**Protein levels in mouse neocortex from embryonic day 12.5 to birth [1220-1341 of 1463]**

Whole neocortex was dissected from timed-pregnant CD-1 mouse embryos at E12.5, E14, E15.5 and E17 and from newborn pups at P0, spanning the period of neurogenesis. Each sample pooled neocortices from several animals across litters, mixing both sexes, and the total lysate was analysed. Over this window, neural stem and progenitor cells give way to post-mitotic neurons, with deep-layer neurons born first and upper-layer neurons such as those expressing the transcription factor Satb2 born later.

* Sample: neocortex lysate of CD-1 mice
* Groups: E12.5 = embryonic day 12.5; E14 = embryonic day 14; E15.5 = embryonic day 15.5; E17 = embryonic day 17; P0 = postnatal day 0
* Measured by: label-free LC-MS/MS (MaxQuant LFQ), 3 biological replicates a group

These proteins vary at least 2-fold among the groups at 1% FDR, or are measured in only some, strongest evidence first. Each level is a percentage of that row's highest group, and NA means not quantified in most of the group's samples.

Arl8b (ADP-ribosylation factor-like protein 8B) [Q9CQW2]: E12.5 = 46, E14 = 35, E15.5 = 53, E17 = 62, P0 = 100; Nfix (Nuclear factor 1) [E9PUH7]: E12.5 = 44, E14 = 60, E15.5 = 82, E17 = 100, P0 = 63; Hectd3 (E3 ubiquitin-protein ligase HECTD3) [Q3U487]: E12.5 = 43, E14 = 47, E15.5 = 59, E17 = 92, P0 = 100; Derl1 (Derlin-1) [Q99J56]: E12.5 = 40, E14 = 43, E15.5 = 88, E17 = 89, P0 = 100; Dnajc5 (DnaJ homolog subfamily C member 5) [P60904]: E12.5 = NA, E14 = 44, E15.5 = 67, E17 = 87, P0 = 100; Oga (Protein O-GlcNAcase) [Q9EQQ9]: E12.5 = 49, E14 = 68, E15.5 = 90, E17 = 100, P0 = 97; Armc10 (Armadillo repeat-containing protein 10) [Q9D0L7]: E12.5 = 50, E14 = 60, E15.5 = 90, E17 = 100, P0 = 98; Baz1a (Bromodomain adjacent to zinc finger domain protein 1A) [O88379]: E12.5 = 100, E14 = 66, E15.5 = NA, E17 = 34, P0 = NA; Gsr (Glutathione reductase, mitochondrial) [P47791]: E12.5 = 100, E14 = 84, E15.5 = 64, E17 = 45, P0 = 48; Osbpl2 (Oxysterol-binding protein-related protein 2) [Q8BX94]: E12.5 = 43, E14 = 39, E15.5 = 67, E17 = 65, P0 = 100; Rps13 (Small ribosomal subunit protein uS15) [P62301]: E12.5 = 98, E14 = 100, E15.5 = 49, E17 = 53, P0 = 52; Stx18 (Syntaxin-18) [Q8VDS8]: E12.5 = 43, E14 = NA, E15.5 = 47, E17 = 60, P0 = 100; Gar1 (H/ACA ribonucleoprotein complex subunit 1) [Q9CY66]: E12.5 = 75, E14 = 100, E15.5 = 57, E17 = 47, P0 = 38; Ndufa13 (NADH dehydrogenase [ubiquinone] 1 alpha subcomplex subunit 13) [Q9ERS2]: E12.5 = 35, E14 = 44, E15.5 = 96, E17 = 100, P0 = 79; Ppie (Peptidyl-prolyl cis-trans isomerase E) [Q9QZH3]: E12.5 = 80, E14 = 100, E15.5 = 55, E17 = 57, P0 = 45.
Agtpbp1 (Cytosolic carboxypeptidase 1) [Q641K1]: E12.5 = 38, E14 = NA, E15.5 = 53, E17 = 68, P0 = 100; Gnb2 (Guanine nucleotide-binding protein G(I)/G(S)/G(T) subunit beta-2) [P62880]: E12.5 = 47, E14 = 60, E15.5 = 74, E17 = 86, P0 = 100; Fah (Fumarylacetoacetase) [P35505]: E12.5 = NA, E14 = NA, E15.5 = NA, E17 = 36, P0 = 100; Nt5c (5'(3')-deoxyribonucleotidase, cytosolic type) [Q9JM14]: E12.5 = 38, E14 = 45, E15.5 = 50, E17 = 76, P0 = 100; Nup133 (Nuclear pore complex protein Nup133) [Q8R0G9]: E12.5 = 100, E14 = 75, E15.5 = 66, E17 = 77, P0 = 39; Rbm15 (RNA-binding protein 15) [Q0VBL3]: E12.5 = 92, E14 = 100, E15.5 = 74, E17 = 63, P0 = 50; Tmco1 (Calcium load-activated calcium channel) [Q921L3]: E12.5 = 76, E14 = 38, E15.5 = 100, E17 = 91, P0 = 59; Zeb2 (Zinc finger E-box-binding homeobox 2) [Q9R0G7]: E12.5 = 47, E14 = 62, E15.5 = 94, E17 = 100, P0 = 91; Neto2 (Neuropilin and tolloid-like protein 2) [Q8BNJ6]: E12.5 = NA, E14 = NA, E15.5 = 38, E17 = NA, P0 = 100; Wdr33 (pre-mRNA 3' end processing protein WDR33) [Q8K4P0]: E12.5 = 100, E14 = 94, E15.5 = 73, E17 = 67, P0 = 35; Gins1 (DNA replication complex GINS protein PSF1) [Q9CZ15]: E12.5 = 91, E14 = 100, E15.5 = 49, E17 = 43, P0 = NA; Celsr2 (Cadherin EGF LAG seven-pass G-type receptor 2) [Q9R0M0]: E12.5 = 96, E14 = 100, E15.5 = 84, E17 = 67, P0 = 37; Faap100 (Fanconi anemia core complex-associated protein 100) [A2ACJ2]: E12.5 = 38, E14 = 44, E15.5 = 53, E17 = 60, P0 = 100; Msi2 (RNA-binding protein Musashi homolog 2) [Q920Q6]: E12.5 = 100, E14 = 91, E15.5 = 57, E17 = 48, P0 = 39; Ahsp (Alpha-hemoglobin-stabilizing protein) [Q9CY02]: E12.5 = 100, E14 = 64, E15.5 = 39, E17 = 43, P0 = NA.
Wdr75 (WD repeat-containing protein 75) [Q3U821]: E12.5 = 100, E14 = 77, E15.5 = 45, E17 = 50, P0 = 64; Btf3 (Transcription factor BTF3) [Q64152]: E12.5 = 100, E14 = 61, E15.5 = 56, E17 = 48, P0 = 42; Fchsd2 (F-BAR and double SH3 domains protein 2) [Q3USJ8]: E12.5 = 48, E14 = 67, E15.5 = 90, E17 = 93, P0 = 100; Wdfy1 (WD repeat and FYVE domain-containing protein 1) [E9Q4P1]: E12.5 = 51, E14 = 42, E15.5 = 75, E17 = 76, P0 = 100; Trmt112 (Multifunctional methyltransferase subunit TRM112-like protein) [Q9DCG9]: E12.5 = 100, E14 = 83, E15.5 = 71, E17 = 59, P0 = 45; Dhrs4 (Dehydrogenase/reductase SDR family member 4) [Q99LB2]: E12.5 = 98, E14 = 100, E15.5 = 93, E17 = 77, P0 = 39; Dst (Dystonin) [Q91ZU6]: E12.5 = 42, E14 = 53, E15.5 = 80, E17 = 75, P0 = 100; Dcaf1 (DDB1- and CUL4-associated factor 1) [Q80TR8]: E12.5 = 100, E14 = 75, E15.5 = 72, E17 = 66, P0 = 42; Stx6 (Syntaxin-6) [Q9JKK1]: E12.5 = 37, E14 = 56, E15.5 = 77, E17 = 72, P0 = 100; Rnf114 (E3 ubiquitin-protein ligase RNF114) [Q9ET26]: E12.5 = 96, E14 = 100, E15.5 = 73, E17 = 66, P0 = 40; Cpne1 (Copine-1) [Q8C166]: E12.5 = 95, E14 = 100, E15.5 = 52, E17 = 66, P0 = 42; Ncapg2 (Condensin-2 complex subunit G2) [Q6DFV1]: E12.5 = 100, E14 = 65, E15.5 = 42, E17 = 39, P0 = NA; Lin7a (Protein lin-7 homolog A) [Q8JZS0]: E12.5 = NA, E14 = NA, E15.5 = 36, E17 = NA, P0 = 100; Taf10 (Transcription initiation factor TFIID subunit 10) [Q8K0H5]: E12.5 = 86, E14 = 100, E15.5 = 82, E17 = 75, P0 = 43; Exosc3 (Exosome complex component RRP40) [Q7TQK4]: E12.5 = 100, E14 = 80, E15.5 = 60, E17 = 58, P0 = 50.
Gripap1 (GRIP1-associated protein 1) [Q8VD04]: E12.5 = 49, E14 = 55, E15.5 = 81, E17 = 87, P0 = 100; Rps14 (Small ribosomal subunit protein uS11) [P62264]: E12.5 = 100, E14 = 94, E15.5 = 62, E17 = 48, P0 = 49; Snx24 (Sorting nexin-24) [Q9CRB0]: E12.5 = 36, E14 = 41, E15.5 = 100, E17 = 94, P0 = NA; Lpgat1 (Acyl-CoA:lysophosphatidylglycerol acyltransferase 1) [Q91YX5]: E12.5 = 38, E14 = 36, E15.5 = 48, E17 = 65, P0 = 100; Cpsf3 (Cleavage and polyadenylation specificity factor subunit 3) [Q9QXK7]: E12.5 = 84, E14 = 100, E15.5 = 68, E17 = 58, P0 = 48; Bccip (BRCA2 and CDKN1A-interacting protein) [Q9CWI3]: E12.5 = 100, E14 = 92, E15.5 = 67, E17 = 71, P0 = 48; Ahctf1 (Protein ELYS) [Q8CJF7]: E12.5 = 100, E14 = 75, E15.5 = 69, E17 = 70, P0 = 48; Atp5mf (ATP synthase F(0) complex subunit f, mitochondrial) [P56135]: E12.5 = 47, E14 = 42, E15.5 = 79, E17 = 82, P0 = 100; Polr2a (DNA-directed RNA polymerase II subunit RPB1) [P08775]: E12.5 = 100, E14 = 93, E15.5 = 77, E17 = 74, P0 = 48; Tpm3 (Tropomyosin 3, gamma) [D3Z6I8]: E12.5 = 50, E14 = 47, E15.5 = 43, E17 = 55, P0 = 100; Rpap3 (RNA polymerase II-associated protein 3) [Q9D706]: E12.5 = 100, E14 = 100, E15.5 = 70, E17 = 55, P0 = 48; Apoa1 (Apolipoprotein A-I) [Q00623]: E12.5 = 100, E14 = 68, E15.5 = 51, E17 = 37, P0 = 88; Rpap1 (RNA polymerase II-associated protein 1) [Q80TE0]: E12.5 = 100, E14 = 73, E15.5 = 53, E17 = 48, P0 = 43; Trappc9 (Trafficking protein particle complex subunit 9) [Q3U0M1]: E12.5 = 40, E14 = 59, E15.5 = 74, E17 = 71, P0 = 100; H1-1 (Histone H1.1) [P43275]: E12.5 = 100, E14 = 91, E15.5 = 75, E17 = 65, P0 = 37.
Eci1 (Enoyl-CoA delta isomerase 1, mitochondrial) [P42125]: E12.5 = 100, E14 = 91, E15.5 = 69, E17 = 55, P0 = 42; Rap1gap2 (Rap1 GTPase-activating protein 2) [Q5SVL6]: E12.5 = NA, E14 = NA, E15.5 = NA, E17 = 37, P0 = 100; Snx27 (Sorting nexin-27) [Q3UHD6]: E12.5 = 59, E14 = 62, E15.5 = 50, E17 = 57, P0 = 100; Gstt1 (Glutathione S-transferase theta-1) [Q64471]: E12.5 = NA, E14 = NA, E15.5 = 38, E17 = NA, P0 = 100; Pcdhgc3 (Protocadherin gamma-C3) [Q91XX1]: E12.5 = 38, E14 = 67, E15.5 = 100, E17 = 82, P0 = 82; Rab21 (Ras-related protein Rab-21) [P35282]: E12.5 = 52, E14 = 47, E15.5 = 73, E17 = 79, P0 = 100; Mapk3 (Mitogen-activated protein kinase 3) [Q63844]: E12.5 = 48, E14 = 57, E15.5 = 68, E17 = 67, P0 = 100; Rsu1 (Ras suppressor protein 1) [Q01730]: E12.5 = 100, E14 = 82, E15.5 = 65, E17 = 66, P0 = 49; Akr1a1 (Aldo-keto reductase family 1 member A1) [Q9JII6]: E12.5 = 49, E14 = 60, E15.5 = 76, E17 = 79, P0 = 100; Mtmr7 (Phosphatidylinositol-3-phosphate phosphatase MTMR7) [Q9Z2C9]: E12.5 = 48, E14 = 51, E15.5 = 65, E17 = 76, P0 = 100; Kctd15 (BTB/POZ domain-containing protein KCTD15) [Q8K0E1]: E12.5 = 100, E14 = 77, E15.5 = 64, E17 = 57, P0 = 42; Ap3m2 (AP-3 complex subunit mu-2) [Q8R2R9]: E12.5 = 50, E14 = 48, E15.5 = 60, E17 = 72, P0 = 100; Gfpt1 (Glutamine--fructose-6-phosphate aminotransferase [isomerizing] 1) [P47856]: E12.5 = 98, E14 = 100, E15.5 = 61, E17 = 49, P0 = 77; Nufip2 (FMR1-interacting protein NUFIP2) [Q5F2E7]: E12.5 = 100, E14 = 76, E15.5 = 55, E17 = 45, P0 = 67; Fcsk (L-fucose kinase) [Q7TMC8]: E12.5 = 100, E14 = 91, E15.5 = 77, E17 = 71, P0 = 37.
Prpf4 (U4/U6 small nuclear ribonucleoprotein Prp4) [Q9DAW6]: E12.5 = 95, E14 = 100, E15.5 = 76, E17 = 82, P0 = 45; Slk (STE20-like serine/threonine-protein kinase) [O54988]: E12.5 = 94, E14 = 100, E15.5 = 68, E17 = 50, P0 = 46; Gsk3b (Glycogen synthase kinase-3 beta) [Q9WV60]: E12.5 = 46, E14 = 53, E15.5 = 78, E17 = 97, P0 = 100; Sparc (SPARC) [P07214]: E12.5 = 100, E14 = 76, E15.5 = 46, E17 = 42, P0 = 85; Dmwd (Dystrophia myotonica WD repeat-containing protein) [Q08274]: E12.5 = 44, E14 = 50, E15.5 = 52, E17 = 54, P0 = 100; Agps (Alkyldihydroxyacetonephosphate synthase, peroxisomal) [Q8C0I1]: E12.5 = 100, E14 = 87, E15.5 = 63, E17 = 48, P0 = 62; Phgdh (D-3-phosphoglycerate dehydrogenase) [Q61753]: E12.5 = 100, E14 = 83, E15.5 = 81, E17 = 74, P0 = 42; Vps4a (Vacuolar protein sorting-associated protein 4A) [Q8VEJ9]: E12.5 = 51, E14 = 48, E15.5 = 72, E17 = 85, P0 = 100; Noc4l (Nucleolar complex protein 4 homolog) [Q8BHY2]: E12.5 = 100, E14 = 78, E15.5 = NA, E17 = 45, P0 = NA; Rnf123 (E3 ubiquitin-protein ligase RNF123) [Q5XPI3]: E12.5 = 46, E14 = 40, E15.5 = 68, E17 = 70, P0 = 100; Nup88 (Nuclear pore complex protein Nup88) [Q8CEC0]: E12.5 = 100, E14 = 87, E15.5 = 76, E17 = 77, P0 = 41; Tubgcp4 (Gamma-tubulin complex component 4) [Q9D4F8]: E12.5 = 100, E14 = 65, E15.5 = 64, E17 = 39, P0 = NA; Srrm1 (Serine/arginine repetitive matrix protein 1) [Q52KI8]: E12.5 = 94, E14 = 100, E15.5 = 65, E17 = 51, P0 = 46; Prkd3 (Serine/threonine-protein kinase D3) [Q8K1Y2]: E12.5 = 100, E14 = 67, E15.5 = 62, E17 = 65, P0 = 43; Heca (Hdc homolog, cell cycle regulator) [Q3V1N5]: E12.5 = NA, E14 = 42, E15.5 = 59, E17 = 61, P0 = 100.
Pgap1 (GPI inositol-deacylase) [Q3UUQ7]: E12.5 = 49, E14 = 43, E15.5 = 86, E17 = 100, P0 = 65; Eif4g3 (Eukaryotic translation initiation factor 4 gamma 3) [Q80XI3]: E12.5 = 44, E14 = 47, E15.5 = 64, E17 = 80, P0 = 100; Arsb (Arylsulfatase B) [P50429]: E12.5 = 48, E14 = 43, E15.5 = 61, E17 = 100, P0 = 67; Rpl5 (Large ribosomal subunit protein uL18) [P47962]: E12.5 = 97, E14 = 100, E15.5 = 64, E17 = 56, P0 = 49; Nmral1 (NmrA-like family domain-containing protein 1) [Q8K2T1]: E12.5 = 87, E14 = 100, E15.5 = 64, E17 = 83, P0 = 46; F2 (Prothrombin) [P19221]: E12.5 = 60, E14 = NA, E15.5 = 41, E17 = NA, P0 = 100; Map1lc3a (Microtubule-associated protein 1 light chain 3 alpha) [Q91VR7]: E12.5 = 40, E14 = 45, E15.5 = 74, E17 = 73, P0 = 100; Tollip (Toll-interacting protein) [Q9QZ06]: E12.5 = 38, E14 = 68, E15.5 = 74, E17 = 81, P0 = 100; Isy1 (Pre-mRNA-splicing factor ISY1 homolog) [Q69ZQ2]: E12.5 = 100, E14 = 93, E15.5 = 62, E17 = 62, P0 = 48; Stk39 (STE20/SPS1-related proline-alanine-rich protein kinase) [Q9Z1W9]: E12.5 = 100, E14 = 77, E15.5 = 72, E17 = 57, P0 = 48; Tbc1d10a (TBC1 domain family member 10A) [P58802]: E12.5 = 45, E14 = 41, E15.5 = 58, E17 = 68, P0 = 100; Agap2 (Arf-GAP with GTPase, ANK repeat and PH domain-containing protein 2) [Q3UHD9]: E12.5 = NA, E14 = NA, E15.5 = 48, E17 = 45, P0 = 100; Rpl37a (Large ribosomal subunit protein eL43) [P61514]: E12.5 = 100, E14 = 88, E15.5 = 54, E17 = 41, P0 = 40; Ndufb3 (NADH dehydrogenase [ubiquinone] 1 beta subcomplex subunit 3) [Q9CQZ6]: E12.5 = 43, E14 = 54, E15.5 = 69, E17 = 87, P0 = 100; Mfn1 (Mitofusin-1) [Q811U4]: E12.5 = 98, E14 = 100, E15.5 = 73, E17 = 57, P0 = 47.
Dph6 (Diphthine--ammonia ligase) [Q9CQ28]: E12.5 = 87, E14 = 100, E15.5 = 64, E17 = 46, P0 = 50; Exoc4 (Exocyst complex component 4) [O35382]: E12.5 = 46, E14 = 48, E15.5 = 71, E17 = 77, P0 = 100; Camkk2 (Calcium/calmodulin-dependent protein kinase kinase 2) [Q8C078]: E12.5 = NA, E14 = NA, E15.5 = 48, E17 = 70, P0 = 100; Stt3a (Dolichyl-diphosphooligosaccharide--protein glycosyltransferase subunit STT3A) [P46978]: E12.5 = 60, E14 = 45, E15.5 = 91, E17 = 100, P0 = 68; Erh (Enhancer of rudimentary homolog) [P84089]: E12.5 = 81, E14 = 100, E15.5 = 61, E17 = 68, P0 = 44; Tecpr2 (Tectonin beta-propeller repeat containing 2) [Q3UH45]: E12.5 = 43, E14 = 48, E15.5 = 76, E17 = 83, P0 = 100; Dnajc11 (DnaJ homolog subfamily C member 11) [Q5U458]: E12.5 = 42, E14 = 62, E15.5 = 86, E17 = 63, P0 = 100; Cox5a (Cytochrome c oxidase subunit 5A, mitochondrial) [P12787]: E12.5 = 47, E14 = 66, E15.5 = 85, E17 = 100, P0 = 97; Aamp (Angio-associated migratory cell protein) [Q3TJ22]: E12.5 = 82, E14 = 100, E15.5 = 55, E17 = 47, P0 = 46; Rras2 (Ras-related protein R-Ras2) [P62071]: E12.5 = 45, E14 = 45, E15.5 = 60, E17 = 68, P0 = 100; Kdm3b (Lysine-specific demethylase 3B) [Q6ZPY7]: E12.5 = 95, E14 = 100, E15.5 = 64, E17 = 60, P0 = 50; Tagln2 (Transgelin-2) [Q9WVA4]: E12.5 = 77, E14 = 100, E15.5 = 73, E17 = 69, P0 = 46; Cnn2 (Calponin-2) [Q08093]: E12.5 = 100, E14 = 86, E15.5 = 53, E17 = 41, P0 = NA; Fnbp4 (Formin-binding protein 4) [Q6ZQ03]: E12.5 = 85, E14 = 100, E15.5 = 64, E17 = 71, P0 = 47; Tbl3 (Transducin beta-like protein 3) [Q8C4J7]: E12.5 = 100, E14 = 74, E15.5 = 55, E17 = 61, P0 = 42.
Stambp (STAM-binding protein) [Q9CQ26]: E12.5 = 46, E14 = 59, E15.5 = 72, E17 = 91, P0 = 100; Ppp2r2b (Serine/threonine-protein phosphatase 2A 55 kDa regulatory subunit B beta isoform) [Q6ZWR4]: E12.5 = 48, E14 = 72, E15.5 = 100, E17 = 69, P0 = NA.